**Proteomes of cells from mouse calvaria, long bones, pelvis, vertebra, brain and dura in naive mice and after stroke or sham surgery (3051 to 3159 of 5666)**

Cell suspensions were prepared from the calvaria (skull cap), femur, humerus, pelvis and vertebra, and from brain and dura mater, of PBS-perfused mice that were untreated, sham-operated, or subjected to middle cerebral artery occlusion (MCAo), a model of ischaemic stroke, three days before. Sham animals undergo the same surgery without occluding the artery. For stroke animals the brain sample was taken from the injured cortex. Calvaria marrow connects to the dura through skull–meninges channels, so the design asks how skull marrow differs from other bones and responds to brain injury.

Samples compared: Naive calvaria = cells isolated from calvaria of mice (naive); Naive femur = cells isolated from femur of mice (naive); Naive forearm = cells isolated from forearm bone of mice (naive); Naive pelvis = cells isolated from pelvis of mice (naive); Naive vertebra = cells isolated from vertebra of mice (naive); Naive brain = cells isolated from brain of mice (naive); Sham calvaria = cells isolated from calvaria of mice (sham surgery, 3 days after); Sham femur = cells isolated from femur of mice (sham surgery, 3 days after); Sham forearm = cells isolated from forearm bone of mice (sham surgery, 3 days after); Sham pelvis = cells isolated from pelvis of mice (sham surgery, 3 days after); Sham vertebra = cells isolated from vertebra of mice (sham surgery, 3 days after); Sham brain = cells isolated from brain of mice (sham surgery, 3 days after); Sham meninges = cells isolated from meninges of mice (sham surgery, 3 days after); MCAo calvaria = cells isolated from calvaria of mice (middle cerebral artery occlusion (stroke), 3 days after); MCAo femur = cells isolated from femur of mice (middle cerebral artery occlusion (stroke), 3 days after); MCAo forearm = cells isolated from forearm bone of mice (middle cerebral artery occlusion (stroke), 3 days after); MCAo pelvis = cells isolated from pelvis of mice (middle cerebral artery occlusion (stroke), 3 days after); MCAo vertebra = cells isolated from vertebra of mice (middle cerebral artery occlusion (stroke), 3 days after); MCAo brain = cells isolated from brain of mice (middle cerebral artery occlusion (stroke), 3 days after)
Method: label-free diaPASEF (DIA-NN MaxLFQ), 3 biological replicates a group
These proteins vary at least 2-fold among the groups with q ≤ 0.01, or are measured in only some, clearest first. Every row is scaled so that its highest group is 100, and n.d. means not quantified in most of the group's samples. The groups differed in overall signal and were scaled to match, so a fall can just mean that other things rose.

| gene | Naive calvaria | Naive femur | Naive forearm | Naive pelvis | Naive vertebra | Naive brain | Sham calvaria | Sham femur | Sham forearm | Sham pelvis | Sham vertebra | Sham brain | Sham meninges | MCAo calvaria | MCAo femur | MCAo forearm | MCAo pelvis | MCAo vertebra | MCAo brain |
| --- | --- | --- | --- | --- | --- | --- | --- | --- | --- | --- | --- | --- | --- | --- | --- | --- | --- | --- | --- |
| Srsf7 | 40 | 78 | 72 | 77 | 40 | 21 | 30 | 96 | 75 | 62 | 60 | 47 | 41 | 33 | 70 | 99 | 100 | 91 | 39 |
| Ctss | 91 | 66 | 89 | 76 | 78 | 23 | 53 | 80 | 86 | 89 | 84 | 32 | 100 | 73 | 37 | 63 | 80 | 71 | 15 |
| Eefsec | 56 | 61 | 66 | 55 | 50 | 41 | n.d. | 52 | 59 | 59 | 51 | 34 | n.d. | 51 | 100 | 68 | 52 | 60 | 25 |
| Mfge8 | n.d. | n.d. | 35 | n.d. | 100 | 36 | n.d. | n.d. | 39 | n.d. | 67 | 47 | n.d. | n.d. | n.d. | 34 | 23 | 98 | 30 |
| Mag | n.d. | n.d. | n.d. | n.d. | 9 | 32 | n.d. | n.d. | n.d. | n.d. | 25 | 43 | 9 | n.d. | n.d. | n.d. | n.d. | 12 | 100 |
| Hspa5 | 45 | 73 | 66 | 67 | 71 | 30 | 55 | 100 | 95 | 89 | 89 | 47 | 61 | 63 | 37 | 86 | 83 | 65 | 62 |
| Pin1 | n.d. | 36 | 28 | 31 | 23 | 59 | 32 | 29 | 35 | 41 | 29 | 62 | 24 | 28 | 23 | 21 | 22 | 20 | 100 |
| Colgalt1 | 66 | 46 | 44 | 43 | 52 | 32 | 49 | 42 | 36 | 43 | 46 | n.d. | 100 | 49 | 54 | 47 | 38 | 28 | n.d. |
| Slc43a2 | n.d. | 20 | 26 | 15 | 19 | 47 | n.d. | n.d. | 46 | n.d. | 63 | n.d. | n.d. | n.d. | 47 | n.d. | 25 | n.d. | 100 |
| Fabp7 | n.d. | n.d. | n.d. | n.d. | n.d. | 67 | n.d. | n.d. | n.d. | n.d. | 21 | 100 | 53 | n.d. | n.d. | n.d. | n.d. | n.d. | 92 |
| Mlec | 95 | 64 | 71 | 75 | 84 | 58 | 71 | 61 | 65 | 63 | 77 | 40 | 100 | 62 | 44 | 69 | 58 | 68 | 37 |
| Rab2b | n.d. | n.d. | n.d. | n.d. | n.d. | 100 | n.d. | n.d. | n.d. | n.d. | 18 | 44 | 51 | n.d. | n.d. | n.d. | n.d. | n.d. | 44 |
| Syt17 | n.d. | n.d. | n.d. | n.d. | n.d. | 15 | n.d. | n.d. | n.d. | n.d. | n.d. | 13 | n.d. | 100 | n.d. | n.d. | n.d. | n.d. | 13 |
| Pdk3 | 49 | 45 | 44 | 44 | 49 | 100 | 74 | 42 | 43 | 46 | 58 | 78 | 76 | 48 | 39 | 48 | 48 | 53 | 67 |
| Med1 | n.d. | 29 | 25 | 14 | 20 | n.d. | n.d. | 39 | 49 | 41 | 31 | n.d. | n.d. | n.d. | 100 | 38 | 34 | 36 | n.d. |
| Strip2 | 34 | n.d. | n.d. | n.d. | n.d. | 7 | n.d. | n.d. | n.d. | n.d. | n.d. | 49 | 54 | 100 | n.d. | n.d. | n.d. | n.d. | n.d. |
| Spi1 | 42 | 100 | 82 | 95 | 74 | n.d. | 49 | 84 | 88 | 87 | 74 | n.d. | n.d. | 37 | 75 | 77 | 73 | 64 | n.d. |
| Sdr39u1 | n.d. | n.d. | n.d. | n.d. | 55 | 58 | n.d. | n.d. | 20 | 29 | 63 | 81 | 100 | n.d. | 30 | n.d. | 30 | 83 | 49 |
| Oxsm | n.d. | 47 | 27 | 29 | 50 | 41 | n.d. | 22 | 23 | 25 | 47 | 48 | 100 | n.d. | 26 | 22 | 34 | 37 | 29 |
| Cyb5a | 36 | 76 | 71 | 62 | 63 | 47 | 43 | 63 | 64 | 55 | 62 | 42 | 69 | 37 | 18 | 46 | 40 | 36 | 100 |
| Zer1 | 52 | n.d. | n.d. | n.d. | n.d. | 100 | n.d. | 19 | n.d. | 27 | 40 | 78 | n.d. | n.d. | n.d. | n.d. | 36 | n.d. | 66 |
| Oxsr1 | 65 | 100 | 88 | 87 | 69 | 60 | 54 | 83 | 87 | 86 | 78 | 65 | 31 | 74 | 74 | 74 | 84 | 61 | 76 |
| Pex11b | 16 | 25 | 22 | 26 | 15 | 55 | n.d. | 27 | 47 | 22 | 19 | 23 | n.d. | n.d. | n.d. | n.d. | 100 | n.d. | 42 |
| Spryd4 | 41 | 28 | 25 | 34 | 71 | 83 | 26 | 24 | 22 | 23 | 38 | 34 | 100 | 37 | 38 | 25 | 22 | 38 | 42 |
| Appl1 | 45 | 37 | 35 | 30 | 37 | 80 | 58 | 24 | 24 | 24 | 26 | 61 | 41 | 36 | 35 | 27 | 28 | 26 | 100 |
| Vamp1 | n.d. | n.d. | n.d. | n.d. | n.d. | 63 | n.d. | n.d. | n.d. | n.d. | 9 | 39 | n.d. | n.d. | n.d. | n.d. | n.d. | n.d. | 100 |
| Olfm1 | n.d. | n.d. | n.d. | n.d. | n.d. | 64 | 6 | 18 | 8 | 17 | n.d. | 100 | 38 | n.d. | n.d. | n.d. | n.d. | n.d. | 96 |
| Capzb | 73 | 55 | 65 | 60 | 66 | 75 | 78 | 95 | 84 | 70 | 87 | 100 | 32 | 96 | 48 | 89 | 86 | 95 | 94 |
| Psmb2 | 65 | 41 | 61 | 47 | 49 | 51 | 79 | 86 | 82 | 65 | 78 | 65 | 39 | 63 | 100 | 78 | 87 | 72 | 58 |
| Ptges2 | n.d. | 31 | 35 | 32 | 51 | 68 | n.d. | 26 | 28 | 26 | 39 | 90 | 63 | 51 | 44 | 51 | 34 | 64 | 100 |
| Nfs1 | 57 | 43 | 42 | 47 | 80 | 100 | 48 | 38 | 36 | 40 | 58 | 98 | 82 | 47 | 73 | 49 | 41 | 64 | 97 |
| Rpl28 | 89 | 49 | 61 | 64 | 64 | 36 | 72 | 57 | 63 | 52 | 93 | 43 | 72 | 68 | 49 | 66 | 68 | 100 | 21 |
| Lpp | n.d. | 31 | n.d. | 22 | 34 | n.d. | n.d. | n.d. | 27 | 20 | 32 | n.d. | 100 | n.d. | n.d. | 24 | 20 | n.d. | n.d. |
| Psmg3 | 25 | 19 | 23 | 28 | 28 | n.d. | n.d. | 15 | 22 | 17 | 16 | n.d. | n.d. | n.d. | 38 | 30 | 19 | 100 | n.d. |
| Ncbp2 | 57 | 100 | 93 | 97 | 68 | 35 | n.d. | 81 | 71 | 70 | 56 | n.d. | n.d. | 63 | n.d. | 84 | 71 | 41 | n.d. |
| Sorbs1 | n.d. | 36 | n.d. | 37 | 59 | 58 | n.d. | 29 | 32 | 27 | 34 | 100 | 65 | n.d. | n.d. | 26 | n.d. | 37 | 78 |
| Hspa1l/Hspa1b | 59 | 15 | 29 | 25 | 41 | 75 | 51 | 29 | 18 | 26 | 41 | 46 | 39 | 49 | 13 | 28 | 29 | 46 | 100 |
| Dhx9 | 97 | 73 | 88 | 74 | 78 | 54 | 82 | 77 | 75 | 67 | 68 | 43 | 100 | 86 | 84 | 83 | 94 | 89 | 37 |
| Pbdc1 | 56 | 100 | 90 | 87 | 84 | 44 | 34 | 81 | 71 | 75 | 61 | 43 | n.d. | 55 | 56 | 71 | 81 | 51 | 52 |
| Srrm2 | 42 | 41 | 34 | 41 | 34 | 17 | 100 | 47 | 52 | 41 | 36 | 18 | 80 | 58 | 35 | 36 | 34 | 33 | 17 |
| D17h6s53e | n.d. | 52 | 57 | 64 | 57 | 90 | n.d. | 42 | 39 | 53 | 52 | 100 | n.d. | n.d. | 22 | 28 | 24 | 46 | 89 |
| Tbc1d1 | 61 | 55 | 51 | 48 | 47 | 22 | 38 | 47 | 43 | 52 | 44 | n.d. | n.d. | 65 | 100 | 55 | 56 | 41 | 33 |
| Ddx24 | 25 | 34 | 36 | 28 | 29 | 86 | 85 | 33 | 56 | 47 | 65 | 100 | 33 | 38 | 65 | 34 | 37 | 42 | 68 |
| Trappc1 | n.d. | n.d. | 29 | 20 | n.d. | 100 | 31 | 33 | 36 | 33 | 33 | 66 | n.d. | n.d. | 30 | n.d. | 32 | 36 | 59 |
| Cops8 | 42 | 48 | 54 | 45 | 36 | 86 | 26 | 44 | 70 | 57 | 46 | 68 | n.d. | 24 | 30 | 47 | 42 | 33 | 100 |
| Ilf3 | 83 | 92 | 91 | 94 | 81 | 34 | 81 | 100 | 94 | 88 | 86 | 55 | 60 | 50 | 77 | 87 | 82 | 67 | 38 |
| Grin2b | n.d. | n.d. | n.d. | n.d. | n.d. | 100 | n.d. | n.d. | n.d. | n.d. | n.d. | 77 | n.d. | n.d. | n.d. | n.d. | 20 | n.d. | 82 |
| Lactb | 32 | 32 | 42 | 37 | 51 | 96 | 46 | 30 | 33 | 38 | 40 | 74 | 64 | 39 | 100 | 36 | 36 | 43 | 69 |
| Ccdc186 | 40 | 33 | 43 | 29 | 27 | n.d. | 84 | 53 | 100 | 72 | 72 | n.d. | n.d. | 44 | 59 | 61 | 48 | 31 | n.d. |
| Tlcd4 | n.d. | 18 | 15 | n.d. | 14 | 100 | n.d. | n.d. | n.d. | n.d. | 27 | 52 | n.d. | n.d. | n.d. | n.d. | n.d. | n.d. | 48 |
| Cnn3 | 48 | 40 | 45 | 33 | 33 | 45 | 55 | 29 | 28 | 28 | 35 | 86 | 100 | 65 | 67 | 34 | 29 | 23 | 77 |
| Cc2d1a | n.d. | 59 | 49 | 55 | 37 | 85 | n.d. | 43 | 52 | 46 | 38 | 71 | n.d. | n.d. | 89 | 47 | 43 | 47 | 100 |
| Ldha | 60 | 43 | 57 | 54 | 71 | 100 | 60 | 58 | 50 | 52 | 79 | 80 | 40 | 69 | 28 | 58 | 61 | 85 | 70 |
| Psma6 | 89 | 65 | 74 | 67 | 59 | 66 | 92 | 65 | 59 | 61 | 63 | 36 | 53 | 100 | 38 | 67 | 83 | 85 | 46 |
| Dnajc17 | 76 | 85 | 73 | 78 | 67 | n.d. | n.d. | 51 | 58 | 54 | 46 | n.d. | n.d. | 65 | 100 | 70 | 63 | 50 | 23 |
| Fap | 74 | 20 | 23 | 23 | 38 | n.d. | 87 | n.d. | n.d. | n.d. | 17 | 100 | 76 | 56 | n.d. | n.d. | n.d. | 41 | n.d. |
| Htatsf1 | 59 | 89 | 76 | 83 | 56 | n.d. | 100 | 87 | 75 | 65 | 62 | n.d. | n.d. | n.d. | 43 | 66 | 58 | 49 | n.d. |
| Gm14151 | n.d. | 17 | 13 | 17 | 15 | n.d. | 43 | 20 | 27 | 34 | 44 | n.d. | 100 | n.d. | 29 | 48 | 25 | 25 | 22 |
| Arl2 | 20 | 17 | 19 | 22 | 16 | 24 | 58 | 13 | 14 | 14 | 14 | 13 | 19 | 13 | 100 | 12 | 10 | 15 | 22 |
| Prkcd | 100 | 59 | 77 | 71 | 69 | 66 | 78 | 67 | 75 | 74 | 71 | 45 | 33 | 69 | 64 | 78 | 79 | 84 | 40 |
| Dmd | 23 | n.d. | 18 | 19 | 42 | 40 | 95 | n.d. | 16 | 14 | 35 | 42 | 100 | n.d. | 21 | 22 | 32 | 56 | 29 |
| Mrfap1 | 33 | 83 | 63 | 70 | 63 | n.d. | n.d. | 63 | 58 | 76 | 36 | n.d. | n.d. | n.d. | 49 | 100 | 94 | 56 | 19 |
| Tmed4 | 50 | 48 | 49 | 42 | 60 | 31 | 53 | 60 | 66 | 61 | 68 | 35 | 100 | 43 | 36 | 50 | 47 | 51 | 41 |
| Gigyf1 | 31 | 46 | 41 | 51 | 61 | 19 | n.d. | 34 | 42 | 41 | 66 | 42 | n.d. | 99 | 34 | 61 | 52 | 100 | 47 |
| Nrcam | n.d. | n.d. | n.d. | n.d. | n.d. | 55 | 17 | n.d. | n.d. | n.d. | n.d. | 75 | 25 | n.d. | n.d. | n.d. | n.d. | n.d. | 100 |
| Arl6 | n.d. | n.d. | n.d. | n.d. | n.d. | 100 | n.d. | n.d. | n.d. | n.d. | n.d. | 68 | n.d. | n.d. | n.d. | n.d. | 21 | n.d. | 75 |
| Cmas | 62 | 42 | 40 | 37 | 34 | 24 | 35 | 43 | 44 | 39 | 32 | 36 | n.d. | 52 | 100 | 40 | 46 | 38 | 14 |
| Lgals3bp | 51 | 69 | 62 | 72 | 76 | n.d. | 58 | 55 | 67 | 68 | 63 | n.d. | 64 | 91 | 47 | 100 | 84 | 68 | 20 |
| Calr | 55 | 72 | 73 | 66 | 70 | 30 | 75 | 90 | 96 | 79 | 100 | 37 | 57 | 69 | 52 | 72 | 75 | 61 | 59 |
| Cebpe | 32 | 52 | 53 | 58 | 43 | n.d. | 39 | 100 | 82 | 81 | 63 | n.d. | n.d. | 55 | 47 | 58 | 51 | 45 | n.d. |
| Phip | 21 | 30 | 29 | 24 | 24 | 100 | n.d. | 24 | 35 | 37 | 20 | 26 | 33 | n.d. | n.d. | 24 | 22 | 19 | 31 |
| Pcyox1l | 83 | 35 | 40 | 44 | 58 | 94 | n.d. | 27 | 33 | 46 | 38 | 61 | 59 | 100 | 30 | 47 | 47 | 44 | 71 |
| Ehbp1l1 | 77 | 97 | 100 | 86 | 77 | n.d. | 46 | 78 | 86 | 76 | 81 | n.d. | n.d. | 73 | 64 | 88 | 69 | 60 | n.d. |
| Arl2bp | n.d. | 11 | n.d. | 14 | n.d. | 16 | n.d. | 11 | 20 | 14 | 11 | 22 | n.d. | n.d. | 100 | n.d. | 16 | n.d. | 16 |
| Cops3 | 64 | 44 | 47 | 48 | 41 | 95 | 62 | 47 | 51 | 50 | 46 | 100 | 63 | 56 | 47 | 50 | 49 | 47 | 79 |
| Pithd1 | 41 | 47 | 43 | 35 | 45 | 100 | 47 | 32 | 39 | 37 | 37 | 66 | 54 | 47 | 82 | 35 | 47 | 53 | 96 |
| Tmub1 | n.d. | 33 | 29 | 27 | 31 | 51 | n.d. | 40 | 31 | 30 | 31 | 100 | n.d. | n.d. | n.d. | 37 | 62 | n.d. | 71 |
| Aplp2 | n.d. | 21 | n.d. | n.d. | n.d. | 74 | n.d. | 32 | 21 | 21 | 31 | 95 | n.d. | n.d. | 83 | 11 | 100 | 26 | 82 |
| Akr1c13 | 45 | 59 | 59 | 57 | 41 | n.d. | n.d. | 47 | 32 | 37 | 27 | n.d. | n.d. | 38 | 100 | 38 | 39 | 36 | n.d. |
| Clint1 | 48 | 86 | 83 | 82 | 67 | 32 | 65 | 89 | 100 | 88 | 84 | 60 | 44 | 54 | 50 | 85 | 62 | 48 | 72 |
| Erp29 | 51 | 73 | 65 | 66 | 63 | 31 | 50 | 100 | 70 | 70 | 69 | 65 | 36 | 51 | 41 | 72 | 67 | 60 | 49 |
| Pofut1 | 70 | 73 | 81 | 68 | 77 | 56 | 100 | 52 | 78 | 76 | 63 | 26 | 83 | 77 | 83 | 64 | 63 | 64 | 30 |
| Dctn4 | 40 | 28 | 33 | 29 | 34 | 81 | n.d. | 33 | 25 | 29 | 36 | 64 | n.d. | n.d. | 71 | 33 | 39 | 43 | 100 |
| B3GNT2 | 65 | 37 | 51 | 55 | 45 | n.d. | 71 | 49 | 56 | 74 | 67 | n.d. | 89 | 100 | 76 | 44 | 52 | 55 | 20 |
| H2-Ab1 | 100 | 85 | 94 | 81 | 95 | n.d. | 52 | 46 | 44 | 53 | 51 | n.d. | 41 | 67 | 40 | 56 | 73 | 57 | n.d. |
| Cct6a | 89 | 81 | 89 | 78 | 67 | 79 | 64 | 89 | 79 | 67 | 68 | 68 | 31 | 74 | 42 | 100 | 87 | 74 | 59 |
| Csnk1g1 | n.d. | 55 | n.d. | n.d. | 37 | 88 | n.d. | 40 | 55 | 55 | 35 | 74 | n.d. | n.d. | 12 | 36 | 42 | 100 | 67 |
| Hsp90b1 | 86 | 92 | 97 | 88 | 99 | 39 | 94 | 94 | 97 | 100 | 100 | 55 | 96 | 80 | 52 | 93 | 83 | 77 | 57 |
| Pvr | n.d. | 33 | n.d. | n.d. | 36 | 65 | n.d. | 24 | 22 | 22 | 27 | 77 | n.d. | n.d. | n.d. | 23 | 18 | n.d. | 100 |
| Hagh | 38 | 58 | 61 | 61 | 50 | 86 | 62 | 42 | 48 | 48 | 45 | 55 | 53 | 39 | 30 | 47 | 46 | 43 | 100 |
| Exoc5 | 37 | 40 | 42 | 38 | 39 | 100 | 26 | 37 | 40 | 39 | 41 | 66 | n.d. | 27 | 41 | 39 | 44 | 44 | 63 |
| Tnrc18 | n.d. | n.d. | 22 | n.d. | 100 | 65 | n.d. | n.d. | n.d. | n.d. | n.d. | n.d. | n.d. | n.d. | n.d. | n.d. | n.d. | n.d. | 23 |
| Sptb | 62 | 100 | 77 | 87 | 75 | 29 | 53 | 65 | 55 | 67 | 51 | 32 | 39 | 71 | 49 | 64 | 46 | 38 | 30 |
| Pkm | 45 | 42 | 46 | 46 | 55 | 100 | 52 | 57 | 56 | 56 | 64 | 95 | 35 | 58 | 44 | 56 | 58 | 67 | 79 |
| Dpp4 | 49 | 32 | 29 | 35 | 38 | n.d. | n.d. | 19 | 21 | 21 | 26 | n.d. | 49 | n.d. | 100 | 28 | 33 | 27 | 54 |
| Mfsd10 | 51 | 25 | 34 | 36 | 36 | 24 | 60 | 28 | 30 | 32 | 50 | n.d. | 100 | 58 | 32 | 39 | 44 | 56 | n.d. |
| Eif2a | 44 | 40 | 44 | 40 | 36 | n.d. | 35 | 54 | 47 | 29 | 33 | 22 | n.d. | 44 | 100 | 49 | 47 | 49 | n.d. |
| Znf638 | 57 | 90 | 86 | 75 | 70 | 39 | 59 | 100 | 94 | 85 | 79 | 56 | n.d. | 47 | 80 | 81 | 74 | 64 | 32 |
| Psmc1 | 55 | 70 | 70 | 65 | 56 | 43 | 73 | 100 | 97 | 95 | 75 | 66 | 41 | 60 | 75 | 89 | 83 | 69 | 93 |
| Mtnd1 | n.d. | n.d. | n.d. | n.d. | 68 | 94 | n.d. | n.d. | 28 | 32 | 95 | 85 | 100 | n.d. | 41 | n.d. | 27 | 84 | 50 |
| Snx9 | 66 | 68 | 71 | 64 | 62 | n.d. | 61 | 72 | 79 | 81 | 72 | n.d. | 100 | 85 | 79 | 65 | 71 | 67 | 24 |
| Eif4g2 | 71 | 88 | 85 | 76 | 67 | 50 | 48 | 76 | 77 | 77 | 62 | 41 | 31 | 57 | 100 | 88 | 89 | 69 | 53 |
| Slc27a1 | n.d. | 27 | 21 | 21 | 82 | 100 | n.d. | n.d. | n.d. | 29 | 57 | 93 | 71 | n.d. | n.d. | 24 | n.d. | 61 | 77 |
| Celf1 | 38 | 36 | 39 | 34 | 30 | n.d. | 29 | 26 | 24 | 26 | 24 | n.d. | n.d. | 19 | 100 | 27 | 34 | 24 | n.d. |
| Tmbim6 | 68 | 57 | 60 | 50 | 63 | 17 | 57 | 72 | 55 | 86 | 72 | 34 | 70 | 73 | 47 | 54 | 88 | 100 | 25 |
| Wdr44 | 59 | 35 | 40 | 46 | 46 | 99 | n.d. | 58 | 73 | 50 | 56 | 100 | n.d. | n.d. | 37 | 33 | 38 | n.d. | 91 |
| Myl12b | 54 | 95 | 91 | 83 | 69 | 36 | 51 | 94 | 75 | 100 | 58 | 35 | 29 | 51 | 39 | 73 | 56 | 42 | 51 |
| Galns | 79 | 69 | 70 | 72 | 73 | n.d. | 78 | 79 | 77 | 89 | 85 | n.d. | 44 | 81 | 100 | 88 | 90 | 90 | n.d. |
| Aldh3a2 | 64 | 34 | 42 | 42 | 51 | 74 | 57 | 45 | 44 | 49 | 57 | 56 | 100 | 47 | 60 | 43 | 41 | 50 | 46 |